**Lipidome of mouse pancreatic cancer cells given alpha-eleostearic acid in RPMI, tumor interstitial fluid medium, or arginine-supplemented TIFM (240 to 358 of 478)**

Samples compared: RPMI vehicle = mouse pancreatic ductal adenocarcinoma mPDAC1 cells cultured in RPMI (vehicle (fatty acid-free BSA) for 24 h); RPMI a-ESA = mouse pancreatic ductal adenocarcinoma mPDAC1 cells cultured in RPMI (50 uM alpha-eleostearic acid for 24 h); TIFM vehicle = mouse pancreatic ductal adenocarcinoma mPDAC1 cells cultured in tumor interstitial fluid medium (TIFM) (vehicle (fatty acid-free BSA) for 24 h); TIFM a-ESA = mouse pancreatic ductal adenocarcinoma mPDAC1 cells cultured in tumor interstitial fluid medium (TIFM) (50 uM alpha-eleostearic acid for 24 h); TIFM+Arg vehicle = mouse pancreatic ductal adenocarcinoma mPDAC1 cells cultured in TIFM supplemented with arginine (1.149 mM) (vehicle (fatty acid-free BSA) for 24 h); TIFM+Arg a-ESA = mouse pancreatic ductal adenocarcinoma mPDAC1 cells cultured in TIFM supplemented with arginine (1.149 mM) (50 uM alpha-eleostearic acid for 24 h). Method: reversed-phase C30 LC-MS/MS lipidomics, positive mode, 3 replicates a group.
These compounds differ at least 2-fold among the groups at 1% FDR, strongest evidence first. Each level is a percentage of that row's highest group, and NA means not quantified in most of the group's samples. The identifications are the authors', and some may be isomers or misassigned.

• PE O-36:5 — RPMI vehicle = 27, RPMI a-ESA = 14, TIFM vehicle = 100, TIFM a-ESA = 66, TIFM+Arg vehicle = 87, TIFM+Arg a-ESA = 59
• SM 36:0;O2 — RPMI vehicle = 33, RPMI a-ESA = 8, TIFM vehicle = 100, TIFM a-ESA = 31, TIFM+Arg vehicle = 67, TIFM+Arg a-ESA = 47
• PC O-22:6/18:0 — RPMI vehicle = 100, RPMI a-ESA = 16, TIFM vehicle = 31, TIFM a-ESA = 9, TIFM+Arg vehicle = 18, TIFM+Arg a-ESA = 10
• PC O-13:0/22:1 — RPMI vehicle = 100, RPMI a-ESA = 31, TIFM vehicle = 27, TIFM a-ESA = 7, TIFM+Arg vehicle = 22, TIFM+Arg a-ESA = 8
• SM 18:1;O2/24:3 — RPMI vehicle = 27, RPMI a-ESA = 12, TIFM vehicle = 100, TIFM a-ESA = 33, TIFM+Arg vehicle = 61, TIFM+Arg a-ESA = 43
• TG 22:4_37:1 — RPMI vehicle = 21, RPMI a-ESA = 4, TIFM vehicle = 100, TIFM a-ESA = 51, TIFM+Arg vehicle = 49, TIFM+Arg a-ESA = 30
• PC 38:0 — RPMI vehicle = 50, RPMI a-ESA = 17, TIFM vehicle = 100, TIFM a-ESA = 31, TIFM+Arg vehicle = 68, TIFM+Arg a-ESA = 30
• PE 42:1 — RPMI vehicle = 100, RPMI a-ESA = 34, TIFM vehicle = 82, TIFM a-ESA = 22, TIFM+Arg vehicle = 42, TIFM+Arg a-ESA = 14
• PC 33:4 — RPMI vehicle = 32, RPMI a-ESA = 18, TIFM vehicle = 100, TIFM a-ESA = 49, TIFM+Arg vehicle = 69, TIFM+Arg a-ESA = 37
• TG 22:6_34:4 — RPMI vehicle = 17, RPMI a-ESA = 62, TIFM vehicle = 21, TIFM a-ESA = 87, TIFM+Arg vehicle = 18, TIFM+Arg a-ESA = 100
• SM 40:0;O2 — RPMI vehicle = 27, RPMI a-ESA = 12, TIFM vehicle = 100, TIFM a-ESA = 39, TIFM+Arg vehicle = 62, TIFM+Arg a-ESA = 49
• PC 18:1_17:2 — RPMI vehicle = 19, RPMI a-ESA = 10, TIFM vehicle = 100, TIFM a-ESA = 40, TIFM+Arg vehicle = 76, TIFM+Arg a-ESA = 40
• PC 42:7 — RPMI vehicle = 50, RPMI a-ESA = 17, TIFM vehicle = 100, TIFM a-ESA = 30, TIFM+Arg vehicle = 77, TIFM+Arg a-ESA = 39
• TG 17:1_18:1_22:3 — RPMI vehicle = 22, RPMI a-ESA = 11, TIFM vehicle = 100, TIFM a-ESA = 52, TIFM+Arg vehicle = 39, TIFM+Arg a-ESA = 31
• TG 12:0_22:4_24:0 — RPMI vehicle = 31, RPMI a-ESA = 9, TIFM vehicle = 100, TIFM a-ESA = 28, TIFM+Arg vehicle = 53, TIFM+Arg a-ESA = 23
• PE O-34:1 — RPMI vehicle = 75, RPMI a-ESA = 35, TIFM vehicle = 65, TIFM a-ESA = 18, TIFM+Arg vehicle = 100, TIFM+Arg a-ESA = 42
• SM 43:1;O2 — RPMI vehicle = 25, RPMI a-ESA = 12, TIFM vehicle = 100, TIFM a-ESA = 33, TIFM+Arg vehicle = 38, TIFM+Arg a-ESA = 29
• PC 40:9 — RPMI vehicle = 100, RPMI a-ESA = 48, TIFM vehicle = 26, TIFM a-ESA = 16, TIFM+Arg vehicle = 37, TIFM+Arg a-ESA = 26
• CE 18:3 — RPMI vehicle = 27, RPMI a-ESA = 19, TIFM vehicle = 76, TIFM a-ESA = 34, TIFM+Arg vehicle = 100, TIFM+Arg a-ESA = 69
• SM 34:2;O2 — RPMI vehicle = 33, RPMI a-ESA = 12, TIFM vehicle = 100, TIFM a-ESA = 33, TIFM+Arg vehicle = 45, TIFM+Arg a-ESA = 32
• PC 44:2 — RPMI vehicle = 44, RPMI a-ESA = 13, TIFM vehicle = 100, TIFM a-ESA = 25, TIFM+Arg vehicle = 49, TIFM+Arg a-ESA = 15
• SM 42:3;O2 — RPMI vehicle = 35, RPMI a-ESA = 9, TIFM vehicle = 100, TIFM a-ESA = 30, TIFM+Arg vehicle = 53, TIFM+Arg a-ESA = 31
• HexCer 18:1;O2/21:0 — RPMI vehicle = 27, RPMI a-ESA = 16, TIFM vehicle = 100, TIFM a-ESA = 54, TIFM+Arg vehicle = 50, TIFM+Arg a-ESA = 39
• TG 18:1_18:2_22:1 — RPMI vehicle = 18, RPMI a-ESA = 12, TIFM vehicle = 100, TIFM a-ESA = 50, TIFM+Arg vehicle = 36, TIFM+Arg a-ESA = 25
• PE P-16:0/22:5 — RPMI vehicle = 33, RPMI a-ESA = 13, TIFM vehicle = 100, TIFM a-ESA = 42, TIFM+Arg vehicle = 72, TIFM+Arg a-ESA = 42
• SM 38:2;O2 — RPMI vehicle = 29, RPMI a-ESA = 11, TIFM vehicle = 100, TIFM a-ESA = 42, TIFM+Arg vehicle = 75, TIFM+Arg a-ESA = 51
• PC 44:1 — RPMI vehicle = 51, RPMI a-ESA = 12, TIFM vehicle = 100, TIFM a-ESA = 34, TIFM+Arg vehicle = 67, TIFM+Arg a-ESA = 24
• SM 33:1;O2 — RPMI vehicle = 27, RPMI a-ESA = 8, TIFM vehicle = 100, TIFM a-ESA = 30, TIFM+Arg vehicle = 49, TIFM+Arg a-ESA = 35
• SM 32:0;O2 — RPMI vehicle = 30, RPMI a-ESA = 12, TIFM vehicle = 100, TIFM a-ESA = 40, TIFM+Arg vehicle = 57, TIFM+Arg a-ESA = 48
• SM 40:3;O2 — RPMI vehicle = 27, RPMI a-ESA = 10, TIFM vehicle = 100, TIFM a-ESA = 29, TIFM+Arg vehicle = 61, TIFM+Arg a-ESA = 38
• PE 40:5 — RPMI vehicle = 40, RPMI a-ESA = 15, TIFM vehicle = 89, TIFM a-ESA = 37, TIFM+Arg vehicle = 100, TIFM+Arg a-ESA = 62
• PE 36:1 — RPMI vehicle = 41, RPMI a-ESA = 17, TIFM vehicle = 100, TIFM a-ESA = 35, TIFM+Arg vehicle = 71, TIFM+Arg a-ESA = 36
• PC O-32:2 — RPMI vehicle = 100, RPMI a-ESA = 55, TIFM vehicle = 85, TIFM a-ESA = 37, TIFM+Arg vehicle = 38, TIFM+Arg a-ESA = 21
• SM 38:0;O2 — RPMI vehicle = 34, RPMI a-ESA = 13, TIFM vehicle = 100, TIFM a-ESA = 39, TIFM+Arg vehicle = 74, TIFM+Arg a-ESA = 59
• HexCer 18:1;O2/14:0 — RPMI vehicle = 37, RPMI a-ESA = 17, TIFM vehicle = 100, TIFM a-ESA = 55, TIFM+Arg vehicle = 63, TIFM+Arg a-ESA = 46
• PC 30:1 — RPMI vehicle = 100, RPMI a-ESA = 40, TIFM vehicle = 52, TIFM a-ESA = 23, TIFM+Arg vehicle = 42, TIFM+Arg a-ESA = 22
• PE 32:2 — RPMI vehicle = 100, RPMI a-ESA = 38, TIFM vehicle = 56, TIFM a-ESA = 19, TIFM+Arg vehicle = 63, TIFM+Arg a-ESA = 26
• PC 40:4 — RPMI vehicle = 50, RPMI a-ESA = 18, TIFM vehicle = 100, TIFM a-ESA = 31, TIFM+Arg vehicle = 77, TIFM+Arg a-ESA = 39
• SM 18:1;O2/22:0 — RPMI vehicle = 27, RPMI a-ESA = 10, TIFM vehicle = 100, TIFM a-ESA = 26, TIFM+Arg vehicle = 65, TIFM+Arg a-ESA = 35
• PE 37:1 — RPMI vehicle = 25, RPMI a-ESA = 15, TIFM vehicle = 100, TIFM a-ESA = 37, TIFM+Arg vehicle = 69, TIFM+Arg a-ESA = 33
• PC 38:6 — RPMI vehicle = 100, RPMI a-ESA = 55, TIFM vehicle = 41, TIFM a-ESA = 19, TIFM+Arg vehicle = 56, TIFM+Arg a-ESA = 32
• PC 40:3 — RPMI vehicle = 47, RPMI a-ESA = 20, TIFM vehicle = 100, TIFM a-ESA = 27, TIFM+Arg vehicle = 71, TIFM+Arg a-ESA = 30
• PS 36:1 — RPMI vehicle = 13, RPMI a-ESA = 3, TIFM vehicle = 100, TIFM a-ESA = 28, TIFM+Arg vehicle = 28, TIFM+Arg a-ESA = 9
• PE P-16:0_22:4 — RPMI vehicle = 43, RPMI a-ESA = 15, TIFM vehicle = 100, TIFM a-ESA = 39, TIFM+Arg vehicle = 93, TIFM+Arg a-ESA = 60
• TG 18:1_18:2_22:5 — RPMI vehicle = 25, RPMI a-ESA = 23, TIFM vehicle = 57, TIFM a-ESA = 100, TIFM+Arg vehicle = 36, TIFM+Arg a-ESA = 68
• TG 16:0_18:0_20:1 — RPMI vehicle = 40, RPMI a-ESA = 21, TIFM vehicle = 100, TIFM a-ESA = 71, TIFM+Arg vehicle = 61, TIFM+Arg a-ESA = 47
• PE 19:1_20:4 — RPMI vehicle = 42, RPMI a-ESA = 20, TIFM vehicle = 100, TIFM a-ESA = 45, TIFM+Arg vehicle = 68, TIFM+Arg a-ESA = 40
• PC 29:2 — RPMI vehicle = 100, RPMI a-ESA = 39, TIFM vehicle = 59, TIFM a-ESA = 20, TIFM+Arg vehicle = 63, TIFM+Arg a-ESA = 26
• TG O-18:0_18:0_22:5 — RPMI vehicle = 100, RPMI a-ESA = 47, TIFM vehicle = 33, TIFM a-ESA = 14, TIFM+Arg vehicle = 25, TIFM+Arg a-ESA = 18
• SM 42:2;O2 — RPMI vehicle = 32, RPMI a-ESA = 11, TIFM vehicle = 100, TIFM a-ESA = 29, TIFM+Arg vehicle = 58, TIFM+Arg a-ESA = 35
• SM 43:4;O2 — RPMI vehicle = 34, RPMI a-ESA = 13, TIFM vehicle = 100, TIFM a-ESA = 37, TIFM+Arg vehicle = 61, TIFM+Arg a-ESA = 43
• PE 18:0_20:5 — RPMI vehicle = 56, RPMI a-ESA = 21, TIFM vehicle = 100, TIFM a-ESA = 48, TIFM+Arg vehicle = 53, TIFM+Arg a-ESA = 28
• PE P-18:0/16:0 — RPMI vehicle = 44, RPMI a-ESA = 20, TIFM vehicle = 38, TIFM a-ESA = 14, TIFM+Arg vehicle = 100, TIFM+Arg a-ESA = 58
• PC 44:11 — RPMI vehicle = 100, RPMI a-ESA = 43, TIFM vehicle = 45, TIFM a-ESA = 18, TIFM+Arg vehicle = 88, TIFM+Arg a-ESA = 42
• TG 18:0_18:0_22:5 — RPMI vehicle = 30, RPMI a-ESA = 19, TIFM vehicle = 100, TIFM a-ESA = 46, TIFM+Arg vehicle = 51, TIFM+Arg a-ESA = 45
• SM 36:3;O2 — RPMI vehicle = 21, RPMI a-ESA = 12, TIFM vehicle = 100, TIFM a-ESA = 68, TIFM+Arg vehicle = 62, TIFM+Arg a-ESA = 65
• SM 38:1;O2 — RPMI vehicle = 34, RPMI a-ESA = 13, TIFM vehicle = 100, TIFM a-ESA = 37, TIFM+Arg vehicle = 73, TIFM+Arg a-ESA = 59
• SM 43:2;O2 — RPMI vehicle = 29, RPMI a-ESA = 13, TIFM vehicle = 100, TIFM a-ESA = 36, TIFM+Arg vehicle = 57, TIFM+Arg a-ESA = 41
• TG 20:4_38:4 — RPMI vehicle = 21, RPMI a-ESA = 18, TIFM vehicle = 100, TIFM a-ESA = 54, TIFM+Arg vehicle = 46, TIFM+Arg a-ESA = 34
• DG O-12:0_22:0 — RPMI vehicle = 43, RPMI a-ESA = 18, TIFM vehicle = 100, TIFM a-ESA = 37, TIFM+Arg vehicle = 70, TIFM+Arg a-ESA = 37
• TG 18:2_20:3_20:4 — RPMI vehicle = 21, RPMI a-ESA = 25, TIFM vehicle = 100, TIFM a-ESA = 58, TIFM+Arg vehicle = 46, TIFM+Arg a-ESA = 52
• SM 42:0;O2 — RPMI vehicle = 25, RPMI a-ESA = 11, TIFM vehicle = 100, TIFM a-ESA = 33, TIFM+Arg vehicle = 45, TIFM+Arg a-ESA = 33
• TG O-18:0_14:0_16:0 — RPMI vehicle = 100, RPMI a-ESA = 65, TIFM vehicle = 41, TIFM a-ESA = 22, TIFM+Arg vehicle = 29, TIFM+Arg a-ESA = 19
• PC 15:1_20:4 — RPMI vehicle = 46, RPMI a-ESA = 19, TIFM vehicle = 100, TIFM a-ESA = 53, TIFM+Arg vehicle = 46, TIFM+Arg a-ESA = 33
• PC 37:1 — RPMI vehicle = 33, RPMI a-ESA = 15, TIFM vehicle = 100, TIFM a-ESA = 33, TIFM+Arg vehicle = 68, TIFM+Arg a-ESA = 32
• PC 18:1_18:0 — RPMI vehicle = 51, RPMI a-ESA = 14, TIFM vehicle = 100, TIFM a-ESA = 41, TIFM+Arg vehicle = 64, TIFM+Arg a-ESA = 35
• PC 35:1 — RPMI vehicle = 46, RPMI a-ESA = 17, TIFM vehicle = 100, TIFM a-ESA = 32, TIFM+Arg vehicle = 50, TIFM+Arg a-ESA = 26
• PC O-36:5 — RPMI vehicle = 100, RPMI a-ESA = 39, TIFM vehicle = 55, TIFM a-ESA = 24, TIFM+Arg vehicle = 37, TIFM+Arg a-ESA = 24
• PE P-17:0_22:5 — RPMI vehicle = 21, RPMI a-ESA = 5, TIFM vehicle = 100, TIFM a-ESA = 30, TIFM+Arg vehicle = 60, TIFM+Arg a-ESA = 35
• PE O-18:1_20:3 — RPMI vehicle = 31, RPMI a-ESA = 14, TIFM vehicle = 100, TIFM a-ESA = 37, TIFM+Arg vehicle = 65, TIFM+Arg a-ESA = 41
• PE 18:1_20:5 — RPMI vehicle = 29, RPMI a-ESA = 24, TIFM vehicle = 30, TIFM a-ESA = 100, TIFM+Arg vehicle = 26, TIFM+Arg a-ESA = 63
• PC 30:2 — RPMI vehicle = 100, RPMI a-ESA = 50, TIFM vehicle = 46, TIFM a-ESA = 21, TIFM+Arg vehicle = 38, TIFM+Arg a-ESA = 20
• TG O-9:0_16:0_29:1 — RPMI vehicle = 100, RPMI a-ESA = 65, TIFM vehicle = 35, TIFM a-ESA = 18, TIFM+Arg vehicle = 34, TIFM+Arg a-ESA = 24
• PE O-38:5 — RPMI vehicle = 100, RPMI a-ESA = 33, TIFM vehicle = 48, TIFM a-ESA = 18, TIFM+Arg vehicle = 41, TIFM+Arg a-ESA = 17
• SM 36:1;O2 — RPMI vehicle = 43, RPMI a-ESA = 11, TIFM vehicle = 100, TIFM a-ESA = 31, TIFM+Arg vehicle = 67, TIFM+Arg a-ESA = 50
• TG 18:0_18:0_20:3 — RPMI vehicle = 30, RPMI a-ESA = 20, TIFM vehicle = 100, TIFM a-ESA = 41, TIFM+Arg vehicle = 43, TIFM+Arg a-ESA = 31
• PE P-18:1/20:4 — RPMI vehicle = 24, RPMI a-ESA = 12, TIFM vehicle = 100, TIFM a-ESA = 55, TIFM+Arg vehicle = 60, TIFM+Arg a-ESA = 40
• SM 41:2;O2 — RPMI vehicle = 40, RPMI a-ESA = 16, TIFM vehicle = 100, TIFM a-ESA = 37, TIFM+Arg vehicle = 72, TIFM+Arg a-ESA = 51
• SM 41:1;O2 — RPMI vehicle = 34, RPMI a-ESA = 15, TIFM vehicle = 100, TIFM a-ESA = 36, TIFM+Arg vehicle = 57, TIFM+Arg a-ESA = 44
• SM 39:1;O2 — RPMI vehicle = 42, RPMI a-ESA = 16, TIFM vehicle = 100, TIFM a-ESA = 39, TIFM+Arg vehicle = 75, TIFM+Arg a-ESA = 57
• PE P-18:1_16:1 — RPMI vehicle = 18, RPMI a-ESA = 21, TIFM vehicle = 44, TIFM a-ESA = 63, TIFM+Arg vehicle = 32, TIFM+Arg a-ESA = 100
• PE P-18:0_22:4 — RPMI vehicle = 44, RPMI a-ESA = 19, TIFM vehicle = 72, TIFM a-ESA = 29, TIFM+Arg vehicle = 100, TIFM+Arg a-ESA = 68
• Coenzyme Q9 — RPMI vehicle = 100, RPMI a-ESA = 64, TIFM vehicle = 46, TIFM a-ESA = 25, TIFM+Arg vehicle = 40, TIFM+Arg a-ESA = 29
• PE 20:5_16:0 — RPMI vehicle = 26, RPMI a-ESA = 22, TIFM vehicle = 68, TIFM a-ESA = 85, TIFM+Arg vehicle = 31, TIFM+Arg a-ESA = 100
• TG 15:0_19:1_21:1 — RPMI vehicle = 35, RPMI a-ESA = 19, TIFM vehicle = 100, TIFM a-ESA = 53, TIFM+Arg vehicle = 57, TIFM+Arg a-ESA = 37
• PE 18:2_20:4 — RPMI vehicle = 36, RPMI a-ESA = 11, TIFM vehicle = 100, TIFM a-ESA = 43, TIFM+Arg vehicle = 53, TIFM+Arg a-ESA = 33
• TG 22:6_37:3 — RPMI vehicle = 25, RPMI a-ESA = 19, TIFM vehicle = 100, TIFM a-ESA = 78, TIFM+Arg vehicle = 51, TIFM+Arg a-ESA = 62
• TG 18:0_20:4_20:5 — RPMI vehicle = 21, RPMI a-ESA = 25, TIFM vehicle = 34, TIFM a-ESA = 100, TIFM+Arg vehicle = 28, TIFM+Arg a-ESA = 66
• SM 32:1;O2 — RPMI vehicle = 36, RPMI a-ESA = 15, TIFM vehicle = 100, TIFM a-ESA = 36, TIFM+Arg vehicle = 53, TIFM+Arg a-ESA = 42
• PE P-18:0_20:3 — RPMI vehicle = 31, RPMI a-ESA = 16, TIFM vehicle = 100, TIFM a-ESA = 37, TIFM+Arg vehicle = 65, TIFM+Arg a-ESA = 42
• PC O-35:4 — RPMI vehicle = 100, RPMI a-ESA = 51, TIFM vehicle = 58, TIFM a-ESA = 24, TIFM+Arg vehicle = 28, TIFM+Arg a-ESA = 19
• TG O-16:0_18:0_20:4 — RPMI vehicle = 74, RPMI a-ESA = 100, TIFM vehicle = 19, TIFM a-ESA = 11, TIFM+Arg vehicle = 14, TIFM+Arg a-ESA = 26
• TG O-20:0_16:2_18:1 — RPMI vehicle = 100, RPMI a-ESA = 89, TIFM vehicle = 9, TIFM a-ESA = 13, TIFM+Arg vehicle = 17, TIFM+Arg a-ESA = 20
• PE 38:7 — RPMI vehicle = 64, RPMI a-ESA = 19, TIFM vehicle = 51, TIFM a-ESA = 23, TIFM+Arg vehicle = 100, TIFM+Arg a-ESA = 61
• TG 14:1_44:7 — RPMI vehicle = 20, RPMI a-ESA = 46, TIFM vehicle = 57, TIFM a-ESA = 100, TIFM+Arg vehicle = 33, TIFM+Arg a-ESA = 92
• PC 14:0_14:0 — RPMI vehicle = 100, RPMI a-ESA = 39, TIFM vehicle = 64, TIFM a-ESA = 26, TIFM+Arg vehicle = 53, TIFM+Arg a-ESA = 26
• CE 17:1 — RPMI vehicle = 32, RPMI a-ESA = 20, TIFM vehicle = 92, TIFM a-ESA = 38, TIFM+Arg vehicle = 100, TIFM+Arg a-ESA = 71
• PE O-36:1 — RPMI vehicle = 100, RPMI a-ESA = 46, TIFM vehicle = 57, TIFM a-ESA = 17, TIFM+Arg vehicle = 45, TIFM+Arg a-ESA = 25
• TG 16:0_20:3_22:1 — RPMI vehicle = 21, RPMI a-ESA = 12, TIFM vehicle = 100, TIFM a-ESA = 29, TIFM+Arg vehicle = 35, TIFM+Arg a-ESA = 27
• PI 18:0_20:4 — RPMI vehicle = 24, RPMI a-ESA = 6, TIFM vehicle = 100, TIFM a-ESA = 34, TIFM+Arg vehicle = 24, TIFM+Arg a-ESA = 13
• TG 16:2_22:3_22:5 — RPMI vehicle = 28, RPMI a-ESA = 22, TIFM vehicle = 100, TIFM a-ESA = 63, TIFM+Arg vehicle = 65, TIFM+Arg a-ESA = 68
• PC 36:5 — RPMI vehicle = 47, RPMI a-ESA = 23, TIFM vehicle = 100, TIFM a-ESA = 44, TIFM+Arg vehicle = 59, TIFM+Arg a-ESA = 28
• PE P-18:0/18:1 — RPMI vehicle = 38, RPMI a-ESA = 19, TIFM vehicle = 100, TIFM a-ESA = 41, TIFM+Arg vehicle = 82, TIFM+Arg a-ESA = 54
• PE P-18:1_22:3 — RPMI vehicle = 35, RPMI a-ESA = 17, TIFM vehicle = 99, TIFM a-ESA = 33, TIFM+Arg vehicle = 100, TIFM+Arg a-ESA = 57
• PC 42:9 — RPMI vehicle = 100, RPMI a-ESA = 40, TIFM vehicle = 60, TIFM a-ESA = 28, TIFM+Arg vehicle = 83, TIFM+Arg a-ESA = 43
• PC 16:0_18:0 — RPMI vehicle = 100, RPMI a-ESA = 34, TIFM vehicle = 44, TIFM a-ESA = 20, TIFM+Arg vehicle = 77, TIFM+Arg a-ESA = 46
• PE 32:1 — RPMI vehicle = 68, RPMI a-ESA = 22, TIFM vehicle = 100, TIFM a-ESA = 39, TIFM+Arg vehicle = 70, TIFM+Arg a-ESA = 36
• CE 24:4 — RPMI vehicle = 44, RPMI a-ESA = 15, TIFM vehicle = 100, TIFM a-ESA = 38, TIFM+Arg vehicle = 54, TIFM+Arg a-ESA = 33
• TG 16:2_22:5_26:4 — RPMI vehicle = 11, RPMI a-ESA = 5, TIFM vehicle = 96, TIFM a-ESA = 20, TIFM+Arg vehicle = 100, TIFM+Arg a-ESA = 9
• CE 20:4 — RPMI vehicle = 41, RPMI a-ESA = 31, TIFM vehicle = 89, TIFM a-ESA = 50, TIFM+Arg vehicle = 100, TIFM+Arg a-ESA = 75
• TG 18:1_19:0_20:4 — RPMI vehicle = 23, RPMI a-ESA = 14, TIFM vehicle = 100, TIFM a-ESA = 32, TIFM+Arg vehicle = 51, TIFM+Arg a-ESA = 53
• PE P-18:1_22:4 — RPMI vehicle = 75, RPMI a-ESA = 29, TIFM vehicle = 56, TIFM a-ESA = 21, TIFM+Arg vehicle = 100, TIFM+Arg a-ESA = 61
• LPE 19:1 — RPMI vehicle = 28, RPMI a-ESA = 18, TIFM vehicle = 100, TIFM a-ESA = 56, TIFM+Arg vehicle = 80, TIFM+Arg a-ESA = 48
• PC 44:10 — RPMI vehicle = 100, RPMI a-ESA = 46, TIFM vehicle = 42, TIFM a-ESA = 23, TIFM+Arg vehicle = 65, TIFM+Arg a-ESA = 39
• TG 18:1_20:0_22:6 — RPMI vehicle = 23, RPMI a-ESA = 12, TIFM vehicle = 100, TIFM a-ESA = 2, TIFM+Arg vehicle = 47, TIFM+Arg a-ESA = 16
• PC 35:6 — RPMI vehicle = 50, RPMI a-ESA = 19, TIFM vehicle = 100, TIFM a-ESA = 50, TIFM+Arg vehicle = 53, TIFM+Arg a-ESA = 36
• SM 34:4;O2 — RPMI vehicle = 41, RPMI a-ESA = 16, TIFM vehicle = 100, TIFM a-ESA = 38, TIFM+Arg vehicle = 54, TIFM+Arg a-ESA = 44
• PC O-39:8 — RPMI vehicle = 59, RPMI a-ESA = 21, TIFM vehicle = 69, TIFM a-ESA = 34, TIFM+Arg vehicle = 100, TIFM+Arg a-ESA = 77
• CE 24:6 — RPMI vehicle = 100, RPMI a-ESA = 29, TIFM vehicle = 95, TIFM a-ESA = 25, TIFM+Arg vehicle = 53, TIFM+Arg a-ESA = 19